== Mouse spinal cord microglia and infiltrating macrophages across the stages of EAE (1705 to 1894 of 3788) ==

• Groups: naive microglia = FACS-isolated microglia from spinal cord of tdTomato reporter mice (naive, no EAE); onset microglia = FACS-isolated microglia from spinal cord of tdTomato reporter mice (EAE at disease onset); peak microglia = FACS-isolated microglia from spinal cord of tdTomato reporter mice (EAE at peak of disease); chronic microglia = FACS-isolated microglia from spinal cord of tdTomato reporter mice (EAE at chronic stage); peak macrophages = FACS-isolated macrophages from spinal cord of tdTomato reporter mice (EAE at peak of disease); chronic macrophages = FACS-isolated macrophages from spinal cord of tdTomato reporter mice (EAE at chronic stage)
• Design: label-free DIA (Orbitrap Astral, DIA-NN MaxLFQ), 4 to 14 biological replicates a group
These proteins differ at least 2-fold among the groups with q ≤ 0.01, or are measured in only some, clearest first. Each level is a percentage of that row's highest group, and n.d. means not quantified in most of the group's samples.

gene,naive microglia,onset microglia,peak microglia,chronic microglia,peak macrophages,chronic macrophages
Smarcc2,76,100,46,50,40,43
Phrf1,87,100,37,33,44,55
Swap70,66,59,49,55,82,100
Saysd1,82,100,45,48,28,30
Arhgap11a,100,92,29,26,24,28
Sphk2,55,46,68,61,84,100
Rbks,41,48,73,58,100,99
Nedd4l,54,45,54,46,71,100
Ndufa8,51,45,94,91,100,34
Calb2,37,38,49,100,35,25
Senp8,52,n.d.,75,100,32,n.d.
Akap13,60,54,52,46,62,100
Grpel1,46,36,85,57,100,45
Fis1,59,61,86,100,73,36
Thrap3,82,100,43,54,40,58
Marchf5,47,54,85,100,54,45
Ankh,100,68,79,99,33,53
Ttyh1,88,100,85,68,26,32
Rnf31,39,40,76,55,100,89
Ubtd1,39,30,56,34,100,76
Ercc4,83,100,56,70,47,55
Mcm3ap,84,100,50,65,42,48
Septin7,54,49,57,52,72,100
Gemin6,n.d.,22,92,88,100,81
Mrpl39,45,49,100,89,71,44
Setd1a,90,100,47,56,45,50
Thyn1,65,90,72,100,68,38
Nup155,81,100,45,64,43,54
Nus1,n.d.,n.d.,48,31,100,n.d.
Ninj1,n.d.,33,31,26,100,63
Cenpa,67,100,38,61,38,36
Psme2,45,62,78,88,100,96
Exog,96,100,99,98,57,46
Lmtk2,n.d.,n.d.,n.d.,n.d.,36,100
Ndrg2,100,65,62,54,30,25
Mapk7,44,41,50,51,100,97
Creb5,n.d.,n.d.,27,20,100,n.d.
Htatsf1,93,100,44,52,45,48
Macf1,100,85,76,71,49,53
Abtb2,n.d.,n.d.,32,n.d.,100,39
Tigar,35,52,93,100,72,61
Gba1,80,69,96,100,78,44
Kmt5c,58,53,36,40,100,95
Znf622,52,49,85,53,79,100
Znf143,93,100,34,40,47,49
Ptpn6,46,46,56,60,60,100
Ssb,81,100,55,63,39,58
Nup88,79,100,45,57,39,66
Ccdc47,96,100,80,79,46,56
Ndufa3,47,44,56,100,37,25
Eci1,48,48,71,100,90,37
Atp2a1,30,49,28,21,50,100
Arhgap12,100,94,44,55,42,50
Mettl14,81,100,36,53,37,44
Hm13,44,51,63,45,100,94
Fam234a,50,35,45,52,72,100
Plekhg3,n.d.,n.d.,35,n.d.,100,78
Ppat,45,40,67,50,62,100
Hspa2,42,52,50,58,100,100
Kif15,n.d.,n.d.,100,23,44,42
Poldip2,77,69,100,91,47,53
Pik3r2,36,39,64,50,100,82
Prdx1,32,35,71,97,100,48
Shmt2,36,41,100,52,63,63
Ddx6,73,67,60,47,64,100
Mrpl18,46,47,93,100,71,43
Wasf2,99,100,63,66,39,53
Nab2,59,70,96,100,64,39
Mospd2,44,46,100,85,93,87
Fn3krp,86,99,64,100,51,47
Cstb,27,31,42,57,100,68
Nup153,81,100,46,47,43,38
Ddah1,100,73,74,83,49,31
Bcat2,40,37,58,100,81,75
Vps26c,100,79,65,97,48,56
Irs2,n.d.,35,33,40,100,89
Mrtfb,23,n.d.,45,31,100,65
Srrt,79,100,43,48,40,57
Prpf3,83,100,42,47,45,66
Celf2,82,100,56,73,51,43
Mvb12b,100,77,59,88,34,47
Steap3,48,37,50,37,89,100
Spats2,55,72,100,88,29,n.d.
Col4a3,100,n.d.,81,n.d.,13,n.d.
Erap1,47,50,100,81,88,100
Itih1,100,61,19,14,25,n.d.
Hivep2,n.d.,n.d.,38,33,82,100
Hmgcs1,49,38,60,43,90,100
Naa16,43,47,62,53,100,88
Dync1li1,32,31,48,56,100,57
Srsf4,86,100,51,58,44,54
Filip1l,n.d.,n.d.,36,30,100,61
Hagh,77,69,87,100,63,44
Zbp1,n.d.,n.d.,88,54,100,38
Rbm5,100,91,36,47,38,50
Arhgap27,100,97,60,70,42,72
Scyl3,48,42,69,50,100,89
Luzp1,32,33,54,33,100,50
P06330,n.d.,26,68,24,100,69
Znf516,45,45,44,40,100,64
Tmem167a,22,26,61,50,100,52
Arrb1,100,88,39,47,50,68
Tubb5,100,89,78,63,30,62
Tbc1d8,46,44,57,95,72,100
Scarb2,83,76,54,100,45,53
Cherp,91,100,35,50,48,74
Matr3,85,100,50,49,38,46
Iws1,77,100,46,59,42,51
Champ1,85,100,64,71,45,41
Fbxw11,63,52,52,45,63,100
Nelfa,86,100,32,39,40,48
Rpa2,41,54,92,57,100,81
Nsmaf,52,45,66,51,72,100
Bod1l,92,100,38,38,46,62
Exosc9,86,100,53,66,40,58
Mapkap1,50,45,57,56,75,100
Aldh1a1,100,49,42,50,24,25
Nradd,100,90,50,100,27,n.d.
Txn,32,32,77,73,100,77
Pak4,44,45,57,45,78,100
Lrp1,100,98,76,69,53,45
Il16,100,83,37,57,74,88
Kansl3,92,100,43,49,42,61
Psmb5,100,98,71,31,40,51
Egln1,28,39,61,48,100,40
Rfc5,50,53,87,48,85,100
Rrad,39,47,52,50,66,100
Cd63,33,42,58,100,27,82
Spock2,100,93,25,33,n.d.,26
Plekho1,47,39,47,39,100,71
Psen2,36,36,62,68,100,73
Ppp1r18,42,43,42,33,100,56
Scpep1,32,27,56,95,100,42
Gsdma,100,84,18,12,23,44
Lamtor3,43,41,71,100,66,33
Ndufb4,64,64,83,79,100,38
Smarcal1,84,100,58,70,36,54
Wnk1,100,99,59,60,44,64
Gcnt1,61,47,100,65,29,n.d.
Prp4k,86,100,48,56,42,56
Mrps22,39,41,100,81,94,45
Polr3gl,100,99,68,81,26,n.d.
Usp30,54,52,88,100,52,44
Slc25a11,100,98,74,94,48,65
Slc25a36,100,91,73,92,44,46
Arl5c,17,n.d.,53,65,100,49
Dcps,78,100,55,76,79,38
Mtx2,49,49,81,100,72,42
Mrtfa,n.d.,n.d.,21,24,100,62
Zbtb20,71,100,20,40,20,28
Pag1,100,91,50,47,37,39
Whr1,74,100,48,71,41,40
Pds5a,84,100,42,49,55,69
Mettl17,91,65,98,100,49,55
Camlg,92,100,86,89,45,53
Mad1l1,80,100,44,52,42,49
Zswim8,43,43,79,49,100,77
Ctr9,81,100,52,59,43,59
Ndufv1,94,91,100,100,50,54
Ttc39b,37,45,100,73,76,45
Cntnap1,100,71,94,81,39,39
Ralgps2,100,71,59,58,30,n.d.
Dhx34,73,100,57,66,44,50
Hdac10,92,91,40,65,55,100
Dnajc10,44,46,66,48,92,100
Smpd4,86,100,63,78,47,52
Fip1l1,93,100,43,34,39,93
Coq7,44,58,85,100,61,52
Rab12,97,100,64,86,46,57
Caprin1,42,45,100,61,61,38
Gemin5,56,49,89,63,100,94
Ssh1,40,43,45,48,100,94
Ide,43,40,71,59,100,82
Nudt21,88,97,69,100,96,39
Prkd3,50,47,56,61,81,100
Ppig,81,100,50,63,42,54
Ccnt2,70,100,44,64,42,35
Acat2,45,45,58,62,100,74
Slc15a4,100,96,69,89,39,82
Nlrp3,44,42,68,41,100,55
Rfx3,100,90,31,39,31,30
Lrpap1,35,38,100,58,100,32
Nme1,37,35,84,68,100,52
Eif4a2,100,77,47,63,39,58
Stag1,83,100,47,59,47,48
Casp2,42,35,47,40,100,63
Rpl13,28,32,75,53,100,42
Scamp1,94,100,85,81,47,49
Cyc1,60,57,96,100,84,40
Tmem209,93,100,41,54,40,49